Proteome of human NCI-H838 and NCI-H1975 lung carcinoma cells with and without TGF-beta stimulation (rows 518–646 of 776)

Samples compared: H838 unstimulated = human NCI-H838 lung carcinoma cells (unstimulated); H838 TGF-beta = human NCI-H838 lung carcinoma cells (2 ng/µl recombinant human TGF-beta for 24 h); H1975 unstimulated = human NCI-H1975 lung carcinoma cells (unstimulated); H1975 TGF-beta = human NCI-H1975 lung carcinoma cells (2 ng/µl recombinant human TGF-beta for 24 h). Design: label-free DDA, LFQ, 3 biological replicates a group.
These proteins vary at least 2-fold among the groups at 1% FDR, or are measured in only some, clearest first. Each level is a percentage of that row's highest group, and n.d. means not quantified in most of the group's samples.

Adenine phosphoribosyltransferase (APRT): H838 unstimulated = 50, H838 TGF-beta = 50, H1975 unstimulated = 100, H1975 TGF-beta = 89; Programmed cell death protein 6 (PDCD6): H838 unstimulated = 99, H838 TGF-beta = 100, H1975 unstimulated = 57, H1975 TGF-beta = 49; Replication factor C subunit 4 (RFC4): H838 unstimulated = 52, H838 TGF-beta = 38, H1975 unstimulated = 100, H1975 TGF-beta = 62; PC4 and SFRS1-interacting protein (PSIP1): H838 unstimulated = 100, H838 TGF-beta = 87, H1975 unstimulated = 57, H1975 TGF-beta = 49; Zinc finger protein 185 (ZNF185): H838 unstimulated = n.d., H838 TGF-beta = n.d., H1975 unstimulated = 50, H1975 TGF-beta = 100; DCN1-like protein 1 (DCUN1D1): H838 unstimulated = 98, H838 TGF-beta = 100, H1975 unstimulated = 52, H1975 TGF-beta = 41; N-terminal kinase-like protein (SCYL1): H838 unstimulated = 96, H838 TGF-beta = 100, H1975 unstimulated = 45, H1975 TGF-beta = 41; Mothers against decapentaplegic homolog 2 (SMAD2): H838 unstimulated = 97, H838 TGF-beta = 100, H1975 unstimulated = 47, H1975 TGF-beta = 54; DnaJ homolog subfamily C member 8 (DNAJC8): H838 unstimulated = 100, H838 TGF-beta = 91, H1975 unstimulated = 52, H1975 TGF-beta = 40; AP-1 complex subunit gamma-like 2 (AP1G2): H838 unstimulated = 50, H838 TGF-beta = 44, H1975 unstimulated = 93, H1975 TGF-beta = 100; Reticulophagy regulator 3 (RETREG3): H838 unstimulated = 47, H838 TGF-beta = 38, H1975 unstimulated = 86, H1975 TGF-beta = 100; Tubulin beta-4A chain (TUBB4A): H838 unstimulated = 99, H838 TGF-beta = 100, H1975 unstimulated = 40, H1975 TGF-beta = 39; DBIRD complex subunit ZNF326 (ZNF326): H838 unstimulated = 92, H838 TGF-beta = 100, H1975 unstimulated = 46, H1975 TGF-beta = 46; Acyl-coenzyme A thioesterase 8 (ACOT8): H838 unstimulated = 94, H838 TGF-beta = 100, H1975 unstimulated = 44, H1975 TGF-beta = n.d.; Opioid growth factor receptor (OGFR): H838 unstimulated = 36, H838 TGF-beta = 48, H1975 unstimulated = 100, H1975 TGF-beta = 69; A-kinase anchor protein 8 (AKAP8): H838 unstimulated = 95, H838 TGF-beta = 100, H1975 unstimulated = 43, H1975 TGF-beta = 54; Periodic tryptophan protein 2 homolog (PWP2): H838 unstimulated = 56, H838 TGF-beta = 45, H1975 unstimulated = 93, H1975 TGF-beta = 100; Ribosome biogenesis protein BMS1 homolog (BMS1): H838 unstimulated = 46, H838 TGF-beta = 45, H1975 unstimulated = 98, H1975 TGF-beta = 100; 14-3-3 protein sigma (SFN): H838 unstimulated = 44, H838 TGF-beta = 49, H1975 unstimulated = 100, H1975 TGF-beta = 84; AP-1 complex subunit mu-2 (AP1M2): H838 unstimulated = 35, H838 TGF-beta = 33, H1975 unstimulated = 83, H1975 TGF-beta = 100; Choline-phosphate cytidylyltransferase A (PCYT1A): H838 unstimulated = 48, H838 TGF-beta = 52, H1975 unstimulated = 75, H1975 TGF-beta = 100; Fructose-1,6-bisphosphatase 1 (FBP1): H838 unstimulated = n.d., H838 TGF-beta = n.d., H1975 unstimulated = 100, H1975 TGF-beta = 51; Adhesion G protein-coupled receptor E5 (ADGRE5): H838 unstimulated = 54, H838 TGF-beta = 43, H1975 unstimulated = 100, H1975 TGF-beta = 83; Kinesin light chain 1 (KLC1): H838 unstimulated = 100, H838 TGF-beta = 95, H1975 unstimulated = 48, H1975 TGF-beta = 50; Phosphoserine phosphatase (PSPH): H838 unstimulated = 45, H838 TGF-beta = 48, H1975 unstimulated = 95, H1975 TGF-beta = 100.
High mobility group protein B3 (HMGB3): H838 unstimulated = 40, H838 TGF-beta = 44, H1975 unstimulated = 100, H1975 TGF-beta = 72; Protein phosphatase Slingshot homolog 3 (SSH3): H838 unstimulated = 60, H838 TGF-beta = 44, H1975 unstimulated = 100, H1975 TGF-beta = 72; Ethanolamine-phosphate cytidylyltransferase (PCYT2): H838 unstimulated = 41, H838 TGF-beta = n.d., H1975 unstimulated = 100, H1975 TGF-beta = 78; Mitochondrial import receptor subunit TOM34 (TOMM34): H838 unstimulated = 100, H838 TGF-beta = 100, H1975 unstimulated = 63, H1975 TGF-beta = 49; Branched-chain-amino-acid aminotransferase, mitochondrial (BCAT2): H838 unstimulated = 100, H838 TGF-beta = 91, H1975 unstimulated = 43, H1975 TGF-beta = n.d.; Vesicle-associated membrane protein 3 (VAMP3): H838 unstimulated = 34, H838 TGF-beta = n.d., H1975 unstimulated = 75, H1975 TGF-beta = 100; Four and a half LIM domains protein 1 (FHL1): H838 unstimulated = 100, H838 TGF-beta = 99, H1975 unstimulated = 44, H1975 TGF-beta = n.d.; Cysteine-rich protein 2 (CRIP2): H838 unstimulated = 45, H838 TGF-beta = 52, H1975 unstimulated = 64, H1975 TGF-beta = 100; Serpin B5 (SERPINB5): H838 unstimulated = 48, H838 TGF-beta = 52, H1975 unstimulated = 49, H1975 TGF-beta = 100; Protein S100-A6 (S100A6): H838 unstimulated = 47, H838 TGF-beta = n.d., H1975 unstimulated = 100, H1975 TGF-beta = 76; Alpha-2-macroglobulin receptor-associated protein (LRPAP1): H838 unstimulated = 100, H838 TGF-beta = 97, H1975 unstimulated = 54, H1975 TGF-beta = 48; Tumor protein D54 (TPD52L2): H838 unstimulated = 100, H838 TGF-beta = 87, H1975 unstimulated = 40, H1975 TGF-beta = 37; Atlastin-2 (ATL2): H838 unstimulated = 40, H838 TGF-beta = 47, H1975 unstimulated = 97, H1975 TGF-beta = 100; G-rich sequence factor 1 (GRSF1): H838 unstimulated = 100, H838 TGF-beta = 77, H1975 unstimulated = 67, H1975 TGF-beta = 49; Centrosomal protein of 170 kDa (CEP170): H838 unstimulated = 44, H838 TGF-beta = 62, H1975 unstimulated = 42, H1975 TGF-beta = 100; Peptidyl-prolyl cis-trans isomerase FKBP5 (FKBP5): H838 unstimulated = 38, H838 TGF-beta = n.d., H1975 unstimulated = 100, H1975 TGF-beta = 87; Ubiquitin-conjugating enzyme E2 D3 (UBE2D3): H838 unstimulated = 100, H838 TGF-beta = 95, H1975 unstimulated = 45, H1975 TGF-beta = n.d.; Adenylate kinase 2, mitochondrial (AK2): H838 unstimulated = 100, H838 TGF-beta = 90, H1975 unstimulated = 61, H1975 TGF-beta = 44; RRP15-like protein (RRP15): H838 unstimulated = 39, H838 TGF-beta = 48, H1975 unstimulated = 100, H1975 TGF-beta = 90; CCN family member 1 (CCN1): H838 unstimulated = 90, H838 TGF-beta = 100, H1975 unstimulated = n.d., H1975 TGF-beta = 46; Protein DPCD (DPCD): H838 unstimulated = 100, H838 TGF-beta = 84, H1975 unstimulated = 50, H1975 TGF-beta = 48; Translocon-associated protein subunit alpha (SSR1): H838 unstimulated = 100, H838 TGF-beta = 94, H1975 unstimulated = 63, H1975 TGF-beta = 46; Afadin (AFDN): H838 unstimulated = 33, H838 TGF-beta = 41, H1975 unstimulated = 100, H1975 TGF-beta = 95; Small ribosomal subunit protein eS21 (RPS21): H838 unstimulated = 100, H838 TGF-beta = 80, H1975 unstimulated = 63, H1975 TGF-beta = 48; Ubiquitin carboxyl-terminal hydrolase 15 (USP15): H838 unstimulated = 44, H838 TGF-beta = 45, H1975 unstimulated = 88, H1975 TGF-beta = 100.
Small nuclear ribonucleoprotein G (SNRPG/SNRPGP15): H838 unstimulated = 100, H838 TGF-beta = 79, H1975 unstimulated = 61, H1975 TGF-beta = 45; La-related protein 4 (LARP4): H838 unstimulated = 49, H838 TGF-beta = 48, H1975 unstimulated = 100, H1975 TGF-beta = 88; Endoplasmic reticulum lectin 1 (ERLEC1): H838 unstimulated = 89, H838 TGF-beta = 100, H1975 unstimulated = n.d., H1975 TGF-beta = 43; Serine palmitoyltransferase 2 (SPTLC2): H838 unstimulated = 46, H838 TGF-beta = 47, H1975 unstimulated = 89, H1975 TGF-beta = 100; Dimethyladenosine transferase 2, mitochondrial (TFB2M): H838 unstimulated = 100, H838 TGF-beta = 79, H1975 unstimulated = 64, H1975 TGF-beta = 39; Sulfide:quinone oxidoreductase, mitochondrial (SQOR): H838 unstimulated = 54, H838 TGF-beta = 48, H1975 unstimulated = 100, H1975 TGF-beta = 76; Ribonucleoside-diphosphate reductase large subunit (RRM1): H838 unstimulated = 100, H838 TGF-beta = 87, H1975 unstimulated = 67, H1975 TGF-beta = 38; Monofunctional C1-tetrahydrofolate synthase, mitochondrial (MTHFD1L): H838 unstimulated = 86, H838 TGF-beta = 100, H1975 unstimulated = 51, H1975 TGF-beta = 50; tRNA (adenine(58)-N(1))-methyltransferase catalytic subunit TRMT61A (TRMT61A): H838 unstimulated = 65, H838 TGF-beta = 49, H1975 unstimulated = 100, H1975 TGF-beta = 84; ATP-dependent zinc metalloprotease YME1L1 (YME1L1): H838 unstimulated = 100, H838 TGF-beta = 91, H1975 unstimulated = 61, H1975 TGF-beta = 43; Hydroxyacylglutathione hydrolase, mitochondrial (HAGH): H838 unstimulated = 48, H838 TGF-beta = 51, H1975 unstimulated = 100, H1975 TGF-beta = 83; Ankyrin repeat domain-containing protein 17 (ANKRD17): H838 unstimulated = 100, H838 TGF-beta = 79, H1975 unstimulated = 46, H1975 TGF-beta = 46; tRNA (guanine-N(7)-)-methyltransferase (METTL1): H838 unstimulated = 45, H838 TGF-beta = 44, H1975 unstimulated = 100, H1975 TGF-beta = 71; tRNA methyltransferase 10 homolog C (TRMT10C): H838 unstimulated = 100, H838 TGF-beta = 97, H1975 unstimulated = 59, H1975 TGF-beta = 45; Ras-related protein R-Ras (RRAS): H838 unstimulated = 94, H838 TGF-beta = 100, H1975 unstimulated = 47, H1975 TGF-beta = 73; Transmembrane 9 superfamily member 2 (TM9SF2): H838 unstimulated = 52, H838 TGF-beta = 49, H1975 unstimulated = 80, H1975 TGF-beta = 100; Thymosin beta-4 (TMSB4X): H838 unstimulated = 43, H838 TGF-beta = 36, H1975 unstimulated = 84, H1975 TGF-beta = 100; Mitochondrial fission factor (MFF): H838 unstimulated = 100, H838 TGF-beta = 91, H1975 unstimulated = 63, H1975 TGF-beta = 48; Interferon-induced 35 kDa protein (IFI35): H838 unstimulated = 100, H838 TGF-beta = 98, H1975 unstimulated = 63, H1975 TGF-beta = 49; Shootin-1 (SHTN1): H838 unstimulated = 100, H838 TGF-beta = 79, H1975 unstimulated = 46, H1975 TGF-beta = n.d.; Iron-sulfur clusters transporter ABCB7, mitochondrial (ABCB7): H838 unstimulated = 48, H838 TGF-beta = 52, H1975 unstimulated = 90, H1975 TGF-beta = 100; Protein mono-ADP-ribosyltransferase PARP4 (PARP4): H838 unstimulated = 47, H838 TGF-beta = 48, H1975 unstimulated = 100, H1975 TGF-beta = 96; Nucleolar and coiled-body phosphoprotein 1 (NOLC1): H838 unstimulated = 47, H838 TGF-beta = 49, H1975 unstimulated = 100, H1975 TGF-beta = 94; Ubiquitin carboxyl-terminal hydrolase 24 (USP24): H838 unstimulated = 100, H838 TGF-beta = 88, H1975 unstimulated = 48, H1975 TGF-beta = 52; Ran-binding protein 3 (RANBP3): H838 unstimulated = 50, H838 TGF-beta = 58, H1975 unstimulated = 98, H1975 TGF-beta = 100.
Sorting nexin-3 (SNX3): H838 unstimulated = 100, H838 TGF-beta = 97, H1975 unstimulated = 51, H1975 TGF-beta = n.d.; Activated RNA polymerase II transcriptional coactivator p15 (SUB1): H838 unstimulated = 49, H838 TGF-beta = 53, H1975 unstimulated = 68, H1975 TGF-beta = 100; Focal adhesion kinase 1 (PTK2): H838 unstimulated = 94, H838 TGF-beta = 100, H1975 unstimulated = n.d., H1975 TGF-beta = 45; Actin-related protein 2/3 complex subunit 5 (ARPC5): H838 unstimulated = 100, H838 TGF-beta = 97, H1975 unstimulated = 45, H1975 TGF-beta = n.d.; Tubulin-specific chaperone E (TBCE): H838 unstimulated = 100, H838 TGF-beta = 85, H1975 unstimulated = 35, H1975 TGF-beta = n.d.; Gamma-tubulin complex component 2 (TUBGCP2): H838 unstimulated = 58, H838 TGF-beta = 49, H1975 unstimulated = 100, H1975 TGF-beta = 83; Cleavage and polyadenylation specificity factor subunit 5 (NUDT21): H838 unstimulated = 97, H838 TGF-beta = 100, H1975 unstimulated = 65, H1975 TGF-beta = 47; Peroxisomal acyl-coenzyme A oxidase 1 (ACOX1): H838 unstimulated = 100, H838 TGF-beta = 100, H1975 unstimulated = 62, H1975 TGF-beta = 49; Protein sel-1 homolog 1 (SEL1L): H838 unstimulated = 100, H838 TGF-beta = 99, H1975 unstimulated = 75, H1975 TGF-beta = 49; Alpha-ketoglutarate-dependent dioxygenase FTO (FTO): H838 unstimulated = 100, H838 TGF-beta = 83, H1975 unstimulated = 60, H1975 TGF-beta = 46; Stearoyl-CoA desaturase (SCD): H838 unstimulated = 39, H838 TGF-beta = 48, H1975 unstimulated = 81, H1975 TGF-beta = 100; Adenosine 5'-monophosphoramidase HINT1 (HINT1): H838 unstimulated = 100, H838 TGF-beta = 85, H1975 unstimulated = 56, H1975 TGF-beta = 38; Transcriptional activator protein Pur-alpha (PURA): H838 unstimulated = 100, H838 TGF-beta = 94, H1975 unstimulated = 55, H1975 TGF-beta = 49; Putative RNA-binding protein Luc7-like 2 (LUC7L2): H838 unstimulated = 49, H838 TGF-beta = 64, H1975 unstimulated = 75, H1975 TGF-beta = 100; Dual E2 ubiquitin-conjugating enzyme/E3 ubiquitin-protein ligase BIRC6 (BIRC6): H838 unstimulated = 100, H838 TGF-beta = 96, H1975 unstimulated = 59, H1975 TGF-beta = 42; PSME3-interacting protein (PSME3IP1): H838 unstimulated = 41, H838 TGF-beta = n.d., H1975 unstimulated = 80, H1975 TGF-beta = 100; Pyruvate dehydrogenase protein X component, mitochondrial (PDHX): H838 unstimulated = 100, H838 TGF-beta = 96, H1975 unstimulated = 37, H1975 TGF-beta = n.d.; 1-phosphatidylinositol 4,5-bisphosphate phosphodiesterase gamma-1 (PLCG1): H838 unstimulated = 94, H838 TGF-beta = 100, H1975 unstimulated = n.d., H1975 TGF-beta = 39; Protein phosphatase 1A (PPM1A): H838 unstimulated = 49, H838 TGF-beta = 53, H1975 unstimulated = 91, H1975 TGF-beta = 100; Bifunctional methylenetetrahydrofolate dehydrogenase/cyclohydrolase, mitochondrial (MTHFD2): H838 unstimulated = 68, H838 TGF-beta = 45, H1975 unstimulated = 100, H1975 TGF-beta = 50; Coiled-coil domain-containing protein 6 (CCDC6): H838 unstimulated = 42, H838 TGF-beta = 48, H1975 unstimulated = 100, H1975 TGF-beta = 74; Protein DDI1 homolog 2 (DDI2): H838 unstimulated = 98, H838 TGF-beta = 100, H1975 unstimulated = 46, H1975 TGF-beta = n.d.; Beta-hexosaminidase subunit alpha (HEXA): H838 unstimulated = 100, H838 TGF-beta = 79, H1975 unstimulated = 44, H1975 TGF-beta = 50; Syntaxin-binding protein 1 (STXBP1): H838 unstimulated = 100, H838 TGF-beta = 94, H1975 unstimulated = 45, H1975 TGF-beta = n.d.; Transforming protein RhoA (RHOA): H838 unstimulated = 50, H838 TGF-beta = 54, H1975 unstimulated = 100, H1975 TGF-beta = 88.
Ral GTPase-activating protein subunit beta (RALGAPB): H838 unstimulated = 100, H838 TGF-beta = 73, H1975 unstimulated = 70, H1975 TGF-beta = 43; Probable ATP-dependent RNA helicase DDX46 (DDX46): H838 unstimulated = 48, H838 TGF-beta = 57, H1975 unstimulated = 77, H1975 TGF-beta = 100; RNA-binding protein 26 (RBM26): H838 unstimulated = 99, H838 TGF-beta = 100, H1975 unstimulated = 50, H1975 TGF-beta = 55; GPI-anchor transamidase (PIGK): H838 unstimulated = 100, H838 TGF-beta = 98, H1975 unstimulated = 52, H1975 TGF-beta = 47; Carnitine O-palmitoyltransferase 2, mitochondrial (CPT2): H838 unstimulated = 60, H838 TGF-beta = 47, H1975 unstimulated = 100, H1975 TGF-beta = 83; 5'-AMP-activated protein kinase catalytic subunit alpha-1 (PRKAA1): H838 unstimulated = 90, H838 TGF-beta = 100, H1975 unstimulated = 49, H1975 TGF-beta = 78; Serine/threonine-protein kinase 4 (STK4): H838 unstimulated = 100, H838 TGF-beta = 90, H1975 unstimulated = 45, H1975 TGF-beta = n.d.; Oxaloacetate tautomerase FAHD2A, mitochondrial (FAHD2A/FAHD2B): H838 unstimulated = n.d., H838 TGF-beta = 46, H1975 unstimulated = 100, H1975 TGF-beta = 96; E3 ubiquitin-protein ligase listerin (LTN1): H838 unstimulated = 100, H838 TGF-beta = 96, H1975 unstimulated = 41, H1975 TGF-beta = 50; Pre-mRNA-splicing factor 38B (PRPF38B): H838 unstimulated = 69, H838 TGF-beta = 100, H1975 unstimulated = 34, H1975 TGF-beta = 33; Cytochrome c (CYCS): H838 unstimulated = 58, H838 TGF-beta = 47, H1975 unstimulated = 100, H1975 TGF-beta = 89; Cytochrome c1, heme protein, mitochondrial (CYC1): H838 unstimulated = 100, H838 TGF-beta = 86, H1975 unstimulated = 71, H1975 TGF-beta = 40; Large ribosomal subunit protein mL41 (MRPL41): H838 unstimulated = 85, H838 TGF-beta = 100, H1975 unstimulated = n.d., H1975 TGF-beta = 41; CLIP-associating protein 1 (CLASP1): H838 unstimulated = n.d., H838 TGF-beta = 41, H1975 unstimulated = 82, H1975 TGF-beta = 100; Helicase-like transcription factor (HLTF): H838 unstimulated = 59, H838 TGF-beta = 39, H1975 unstimulated = 100, H1975 TGF-beta = 72; E3 ubiquitin-protein ligase DTX3L (DTX3L): H838 unstimulated = 65, H838 TGF-beta = 42, H1975 unstimulated = 100, H1975 TGF-beta = 78; ATPase family gene 2 protein homolog A (AFG2A): H838 unstimulated = 91, H838 TGF-beta = 100, H1975 unstimulated = 44, H1975 TGF-beta = n.d.; Short-chain specific acyl-CoA dehydrogenase, mitochondrial (ACADS): H838 unstimulated = 100, H838 TGF-beta = 74, H1975 unstimulated = 45, H1975 TGF-beta = 42; Serine/threonine-protein kinase PRP4 homolog (PRP4K): H838 unstimulated = 50, H838 TGF-beta = 50, H1975 unstimulated = 85, H1975 TGF-beta = 100; Alpha-soluble NSF attachment protein (NAPA): H838 unstimulated = 100, H838 TGF-beta = 88, H1975 unstimulated = 43, H1975 TGF-beta = n.d.; 5'-nucleotidase (NT5E): H838 unstimulated = n.d., H838 TGF-beta = n.d., H1975 unstimulated = 72, H1975 TGF-beta = 100; Ribosomal protein uL24-like (RPL26L1): H838 unstimulated = 95, H838 TGF-beta = 100, H1975 unstimulated = 67, H1975 TGF-beta = 45; Adapter molecule crk (CRK): H838 unstimulated = 100, H838 TGF-beta = 90, H1975 unstimulated = 74, H1975 TGF-beta = 46; Envoplakin (EVPL): H838 unstimulated = n.d., H838 TGF-beta = n.d., H1975 unstimulated = 100, H1975 TGF-beta = 45; Interferon regulatory factor 3 (IRF3): H838 unstimulated = 100, H838 TGF-beta = 88, H1975 unstimulated = 46, H1975 TGF-beta = n.d..
Protein farnesyltransferase/geranylgeranyltransferase type-1 subunit alpha (FNTA): H838 unstimulated = 100, H838 TGF-beta = 82, H1975 unstimulated = 80, H1975 TGF-beta = 47; Thioredoxin domain-containing protein 9 (TXNDC9): H838 unstimulated = 100, H838 TGF-beta = 95, H1975 unstimulated = 48, H1975 TGF-beta = n.d.; Serine/arginine repetitive matrix protein 1 (SRRM1): H838 unstimulated = 47, H838 TGF-beta = 53, H1975 unstimulated = 68, H1975 TGF-beta = 100; Immunity-related GTPase family Q protein (IRGQ): H838 unstimulated = 100, H838 TGF-beta = 94, H1975 unstimulated = 53, H1975 TGF-beta = 49.